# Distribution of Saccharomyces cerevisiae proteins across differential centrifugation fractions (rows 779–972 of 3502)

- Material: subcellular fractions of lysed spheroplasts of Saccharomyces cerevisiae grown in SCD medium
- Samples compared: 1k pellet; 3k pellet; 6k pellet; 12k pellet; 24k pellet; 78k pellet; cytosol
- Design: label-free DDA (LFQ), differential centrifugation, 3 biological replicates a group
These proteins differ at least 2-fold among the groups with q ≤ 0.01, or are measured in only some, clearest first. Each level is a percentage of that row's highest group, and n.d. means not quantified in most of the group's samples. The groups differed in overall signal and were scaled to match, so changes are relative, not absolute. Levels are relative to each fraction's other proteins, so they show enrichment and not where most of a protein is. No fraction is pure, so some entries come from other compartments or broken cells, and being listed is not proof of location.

gene,name,1k pellet,3k pellet,6k pellet,12k pellet,24k pellet,78k pellet,cytosol
RPS13,Small ribosomal subunit protein uS15,24,18,13,20,39,100,37
UTP20,U3 small nucleolar RNA-associated protein 20,38,33,49,64,100,90,14
DPH5,Diphthine methyl ester synthase,24,29,20,20,19,9,100
ARA1,D-arabinose dehydrogenase [NAD(P)+] heavy chain,20,22,18,19,19,3,100
HEH2,Inner nuclear membrane protein HEH2,28,63,100,22,3,2,10
SMI1,Cell wall assembly regulator SMI1,21,20,32,82,100,36,13
SER3,D-3-phosphoglycerate dehydrogenase 1,22,27,19,20,17,3,100
RPM2,"Ribonuclease P protein component, mitochondrial",72,100,20,5,3,n.d.,3
RAS1,Ras-like protein 1,100,95,83,52,10,n.d.,3
PSY2,Serine/threonine-protein phosphatase 4 regulatory subunit 3,9,n.d.,4,3,3,n.d.,100
TY1B-PR1,Transposon Ty1-PR1 Gag-Pol polyprotein,56,50,52,82,100,51,12
YGL039W,Putative uncharacterized oxidoreductase YGL039W,4,4,4,5,6,n.d.,100
MSS4,Phosphatidylinositol 4-phosphate 5-kinase MSS4,97,97,100,76,4,n.d.,n.d.
HEM2,Delta-aminolevulinic acid dehydratase,18,21,15,17,18,5,100
RPL7B,Large ribosomal subunit protein uL30B,18,15,13,18,37,100,27
GRX6,Monothiol glutaredoxin-6,45,44,53,100,89,37,6
RPL27A/RPL27B,Large ribosomal subunit protein eL27A,20,16,15,19,34,100,27
IDI1,Isopentenyl-diphosphate delta-isomerase,19,23,17,18,17,3,100
ASM4,Nucleoporin ASM4,33,53,100,23,3,n.d.,n.d.
WTM1,Transcriptional modulator WTM1,45,32,18,18,17,4,100
RPL3,Large ribosomal subunit protein uL3,22,18,15,22,39,100,29
YGR250C,Uncharacterized RNA-binding protein YGR250C,83,96,93,100,88,43,4
TMA108,Protein TMA108,22,17,12,18,34,100,25
AAT2,"Aspartate aminotransferase, cytoplasmic",55,50,45,53,45,13,100
PWP2,Periodic tryptophan protein 2,42,35,54,76,100,88,14
DOA1,Protein DOA1,26,28,29,21,9,2,100
CLU1,Clustered mitochondria protein 1,21,17,15,29,53,100,26
RPS16B/RPS16A,Small ribosomal subunit protein uS9B,22,18,13,22,39,100,33
SYG1,Protein SYG1,43,61,100,48,6,n.d.,n.d.
YHR020W,Putative proline--tRNA ligase YHR020W,25,27,20,20,20,10,100
RPS30B/RPS30A,Small ribosomal subunit protein eS30B,21,16,11,18,33,100,36
UTP4,U3 small nucleolar RNA-associated protein 4,38,35,54,76,100,92,13
GDE1,Glycerophosphocholine phosphodiesterase GDE1,4,6,39,71,100,94,74
RPL23B/RPL23A,Large ribosomal subunit protein uL14B,19,15,13,19,34,100,25
RPS20,Small ribosomal subunit protein uS10,19,16,13,20,36,100,30
UTP8,U3 small nucleolar RNA-associated protein 8,40,39,61,83,100,74,13
CPR1,Peptidyl-prolyl cis-trans isomerase,30,33,27,26,24,11,100
UTP6,U3 small nucleolar RNA-associated protein 6,38,32,50,72,100,89,13
SNL1,HSP70 co-chaperone SNL1,84,93,100,46,17,2,n.d.
SAM4,Homocysteine S-methyltransferase 2,21,25,20,19,17,2,100
RPL38,Large ribosomal subunit protein eL38,18,15,13,19,36,100,27
RPL6B,Large ribosomal subunit protein eL6B,19,18,15,22,37,100,28
EFT1,Elongation factor 2,21,16,14,20,36,100,30
SCW10,Probable family 17 glucosidase SCW10,52,58,73,100,98,17,4
COX17,Cytochrome c oxidase copper chaperone,73,100,38,5,n.d.,n.d.,17
ECM19,Protein ECM19,93,100,28,4,n.d.,n.d.,n.d.
RPS9B,Small ribosomal subunit protein uS4B,18,15,12,19,35,100,33
ADH6,NADP-dependent alcohol dehydrogenase 6,22,24,20,20,21,3,100
ADH5,Alcohol dehydrogenase 5,25,26,20,19,21,6,100
YLR179C,Uncharacterized protein YLR179C,23,27,22,21,22,2,100
RPS27B/RPS27A,Small ribosomal subunit protein eS27B,23,19,14,21,36,100,36
RAI1,Decapping nuclease RAI1,21,13,12,17,35,100,23
POL30,Proliferating cell nuclear antigen,27,28,21,22,22,7,100
CSR1,Phosphatidylinositol transfer protein CSR1,32,42,69,100,93,42,14
RPS5,Small ribosomal subunit protein uS7,22,17,13,20,37,100,33
RAT1,5'-3' exoribonuclease 2,21,14,10,13,28,100,21
RPL35B/RPL35A,Large ribosomal subunit protein uL29B,19,18,14,20,36,100,28
GUA1,GMP synthase [glutamine-hydrolyzing],25,27,21,21,22,10,100
CWH43,Protein CWH43,58,82,100,31,6,n.d.,n.d.
RPL33B,Large ribosomal subunit protein eL33B,18,17,14,21,36,100,27
MSC7,Putative aldehyde dehydrogenase-like protein YHR039C,76,84,100,38,11,n.d.,n.d.
IMD3,Inosine-5'-monophosphate dehydrogenase 3,9,11,46,90,100,70,16
TNA1,High-affinity nicotinic acid transporter,63,65,95,100,57,4,n.d.
RPL15A,Large ribosomal subunit protein eL15A,20,17,15,22,38,100,31
RPS11B/RPS11A,Small ribosomal subunit protein uS17B,21,20,14,22,39,100,37
TRX1,Thioredoxin-1,24,25,23,27,23,10,100
GIM5,Prefoldin subunit 5,21,27,19,25,23,7,100
MAP2,Methionine aminopeptidase 2,14,15,15,22,40,100,30
MET7,Folylpolyglutamate synthase,95,100,33,14,13,4,90
OYE2,NADPH dehydrogenase 2,27,30,22,22,21,11,100
MHP1,MAP-homologous protein 1,34,46,100,72,44,22,10
HIS7,Imidazole glycerol phosphate synthase hisHF,19,24,19,20,17,5,100
SHO1,High osmolarity signaling protein SHO1,79,69,75,100,87,31,9
YNL108C,Uncharacterized protein YNL108C,19,19,19,16,15,3,100
DBP6,ATP-dependent RNA helicase DBP6,32,24,40,74,100,79,12
RPS6B/RPS6A,Small ribosomal subunit protein eS6B,22,18,14,21,39,100,34
IMD4,Inosine-5'-monophosphate dehydrogenase 4,9,11,46,90,100,71,18
VPS34,Phosphatidylinositol 3-kinase VPS34,13,30,100,44,17,2,n.d.
RPL17B,Large ribosomal subunit protein uL22B,21,18,16,21,38,100,28
MAK10,"N-alpha-acetyltransferase 35, NatC auxiliary subunit",6,3,9,23,39,100,20
PFK1,ATP-dependent 6-phosphofructokinase subunit alpha,19,16,18,31,57,100,45
INP54,"Phosphatidylinositol 4,5-bisphosphate 5-phosphatase INP54",68,89,100,64,28,5,n.d.
ERP3,Protein ERP3,72,89,100,52,21,3,n.d.
SIR3,Regulatory protein SIR3,68,80,100,84,71,33,5
IMD2,Inosine-5'-monophosphate dehydrogenase 2,8,11,49,83,100,73,15
RPL26B,Large ribosomal subunit protein uL24B,21,19,15,23,35,100,28
NPY1,NAD-capped RNA hydrolase NPY1,42,47,21,22,20,9,100
COG3,Conserved oligomeric Golgi complex subunit 3,7,3,11,74,100,46,11
ALG13,UDP-N-acetylglucosamine transferase subunit ALG13,63,76,100,40,6,n.d.,8
GRX2,Glutaredoxin-2,83,100,64,31,16,3,42
SBA1,Co-chaperone protein SBA1,24,27,19,19,17,3,100
RPS19B/RPS19A,Small ribosomal subunit protein eS19B,24,20,15,22,40,100,38
DNF3,Probable phospholipid-transporting ATPase DNF3,8,13,40,90,100,6,n.d.
PBN1,Protein PBN1,80,84,100,44,5,n.d.,n.d.
CSM1,Monopolin complex subunit CSM1,39,51,100,49,24,7,7
RPP0,Large ribosomal subunit protein uL10,23,18,16,23,38,100,30
RPL16B,Large ribosomal subunit protein uL13B,17,15,13,19,36,100,27
MAP1,Methionine aminopeptidase 1,21,17,15,25,44,100,26
RPP2B,Large ribosomal subunit protein P2B,16,14,13,19,35,100,26
GCY1,Glycerol 2-dehydrogenase (NADP(+)),22,26,19,22,18,8,100
TOS7,Uncharacterized membrane protein TOS7,36,30,58,100,58,6,n.d.
HRI1,Protein HRI1,21,23,21,21,20,3,100
HEM3,Porphobilinogen deaminase,10,17,13,14,17,2,100
BGL2,"Glucan 1,3-beta-glucosidase",81,75,100,95,66,14,17
PSA1,Mannose-1-phosphate guanyltransferase,25,22,23,23,23,10,100
ATO3,Ammonia transport outward protein 3,80,100,97,80,29,5,n.d.
NPA3,GPN-loop GTPase 1,36,33,28,29,25,6,100
RPS14A,Small ribosomal subunit protein uS11A,22,19,14,21,37,100,33
ENA2,Sodium/potassium exporting P-type ATPase 2,81,94,100,88,41,2,n.d.
RPS2,Small ribosomal subunit protein uS5,24,16,14,22,40,100,38
ERO1,Endoplasmic oxidoreductin-1,72,82,100,46,12,n.d.,n.d.
KRE33,RNA cytidine acetyltransferase,35,34,54,62,80,100,15
ERG24,Delta(14)-sterol reductase ERG24,56,77,100,42,12,n.d.,n.d.
RPL13B,Large ribosomal subunit protein eL13B,21,18,15,22,37,100,29
VMA4,V-type proton ATPase subunit E,55,65,86,56,34,15,100
PEX14,Peroxisomal membrane protein PEX14,100,80,66,95,65,3,n.d.
YMR124W,Uncharacterized protein YMR124W,100,64,40,33,8,6,n.d.
UBC1,Ubiquitin-conjugating enzyme E2 1,25,27,23,25,25,12,100
RPL32,Large ribosomal subunit protein eL32,22,19,16,21,38,100,28
ATG27,Autophagy-related protein 27,60,62,100,98,81,45,12
CUE3,RQC trigger complex subunit CUE3,8,14,49,77,94,100,17
VMA13,V-type proton ATPase subunit H,50,56,73,47,31,15,100
ATP7,"ATP synthase subunit d, mitochondrial",96,100,39,<1,n.d.,n.d.,10
SER1,Phosphoserine aminotransferase,18,21,18,18,16,3,100
NOP1,rRNA 2'-O-methyltransferase fibrillarin,49,34,53,75,100,86,16
ERG8,Phosphomevalonate kinase,18,19,15,17,16,3,100
TRM732,tRNA (32-2'-O)-methyltransferase regulator TRM732,5,8,12,12,10,3,100
UTP11,U3 small nucleolar RNA-associated protein 11,41,32,47,65,95,100,12
RNQ1,[PIN+] prion protein RNQ1,99,100,60,60,76,66,13
PGA3,Plasma membrane-associated coenzyme Q6 reductase PGA3,73,72,100,45,12,n.d.,n.d.
MSY1,"Tyrosine--tRNA ligase, mitochondrial",79,100,21,n.d.,n.d.,n.d.,4
VPS8,Vacuolar protein sorting-associated protein 8,8,12,72,98,100,61,5
REI1,Cytoplasmic 60S subunit biogenesis factor REI1,19,16,12,17,30,100,34
CUP1-2/CUP1-1,Copper metallothionein 1-2,13,14,11,14,12,5,100
SAC6,Fimbrin,59,42,26,23,22,12,100
YPR1,Aldehyde reductase YPR1,20,23,19,20,20,6,100
IOC2,ISWI one complex protein 2,67,77,83,75,100,74,3
NOP4,Nucleolar protein 4,64,55,74,83,97,100,15
VMA22,Vacuolar ATPase assembly protein VMA22,53,54,100,49,12,n.d.,3
RPS18B/RPS18A,Small ribosomal subunit protein uS13B,25,20,16,25,40,100,38
BEM4,GTPase-GDP dissociation stimulator BEM4,15,11,11,11,15,7,100
SAP185,SIT4-associating protein SAP185,12,11,8,10,5,n.d.,100
RPL1B/RPL1A,Large ribosomal subunit protein uL1B,22,19,17,23,42,100,30
RPL19B/RPL19A,Large ribosomal subunit protein eL19,20,17,14,18,33,100,27
ETT1,Enhancer of translation termination 1,22,22,18,22,26,11,100
HIR3,Histone transcription regulator 3,33,48,69,95,100,66,5
RPS29A,Small ribosomal subunit protein uS14A,21,17,14,19,36,100,33
RPS21B,Small ribosomal subunit protein eS21B,23,20,15,22,39,100,36
ABP1,Actin-binding protein,70,46,26,22,21,9,100
MSL5,Branchpoint-bridging protein,100,97,91,93,81,27,6
CHZ1,Histone H2A.Z-specific chaperone CHZ1,7,10,11,10,10,n.d.,100
RPS24B/RPS24A,Small ribosomal subunit protein eS24B,23,19,14,20,35,100,32
RPL20B/RPL20A,Large ribosomal subunit protein eL20B,21,18,16,22,37,100,28
FOB1,DNA replication fork-blocking protein FOB1,48,48,86,100,93,62,6
SWH1,Oxysterol-binding protein homolog 1,82,100,89,21,3,6,18
TRS85,Trafficking protein particle complex III-specific subunit 85,9,7,18,69,100,37,n.d.
HRD3,ERAD-associated E3 ubiquitin-protein ligase component HRD3,75,87,100,40,4,n.d.,n.d.
SGV1,Serine/threonine-protein kinase BUR1,81,69,59,64,72,100,12
VBA4,Vacuolar basic amino acid transporter 4,42,53,100,42,15,11,4
PEP4,Saccharopepsin,64,65,100,72,44,16,13
XRN1,5'-3' exoribonuclease 1,70,73,96,100,90,65,15
GRX4,Monothiol glutaredoxin-4,28,46,46,36,27,4,100
TIF35,Eukaryotic translation initiation factor 3 subunit G,29,23,15,22,35,100,45
GSH1,Glutamate--cysteine ligase,5,7,4,3,5,n.d.,100
KRS1,"Lysine--tRNA ligase, cytoplasmic",27,27,20,22,23,11,100
TKL1,Transketolase 1,23,26,17,17,20,12,100
UTP13,U3 small nucleolar RNA-associated protein 13,38,31,51,76,100,87,14
RPS4B/RPS4A,Small ribosomal subunit protein eS4B,26,19,16,22,40,100,34
BRO1,Vacuolar-sorting protein BRO1,17,19,29,31,24,3,100
OPY1,Pleckstrin homology domain protein OPY1,100,88,71,31,7,6,n.d.
PGA1,GPI mannosyltransferase 2 subunit PGA1,46,72,100,27,5,n.d.,n.d.
SUR7,Protein SUR7,30,21,57,100,59,6,n.d.
RPL6A,Large ribosomal subunit protein eL6A,21,17,16,22,40,100,27
UTP18,U3 small nucleolar RNA-associated protein 18,37,29,47,72,100,74,13
KIN4,Serine/threonine-protein kinase KIN4,82,84,100,96,67,56,8
PRP28,Pre-mRNA-splicing ATP-dependent RNA helicase PRP28,10,5,14,28,48,100,31
DUT1,Deoxyuridine 5'-triphosphate nucleotidohydrolase,18,24,19,23,17,3,100
RPP1B,Large ribosomal subunit protein P1B,15,11,11,20,44,100,26
SCC2,Sister chromatid cohesion protein 2,28,29,75,87,100,56,4
ARF1,ADP-ribosylation factor 1,29,24,38,37,34,11,100
HMT1,Protein arginine N-methyltransferase 1,30,27,20,21,21,13,100
RPL14B/RPL14A,Large ribosomal subunit protein eL14B,23,19,17,21,40,100,30
TRS23,Trafficking protein particle complex subunit 23,15,13,28,52,100,54,5
GAA1,GPI transamidase component GAA1,60,58,100,36,9,n.d.,n.d.
UTR4,Enolase-phosphatase E1,16,22,16,14,17,5,100
SCP160,Protein SCP160,34,41,49,73,100,62,10
PFF1,Vacuolar membrane protease,28,46,100,40,8,n.d.,n.d.
RPL43B/RPL43A,Large ribosomal subunit protein eL43B,13,14,11,15,34,100,23
RPL42B/RPL42A,Large ribosomal subunit protein eL42B,20,17,12,19,33,100,26
RUD3,GRIP domain-containing protein RUD3,16,9,11,21,39,100,50
CMC2,COX assembly mitochondrial protein 2,67,100,18,n.d.,4,9,n.d.
MPP6,M-phase phosphoprotein 6 homolog,14,12,9,15,22,100,19
SSA2,Heat shock protein SSA2,74,58,38,34,30,18,100
PMU1,Probable phosphoglycerate mutase PMU1,42,44,36,41,38,4,100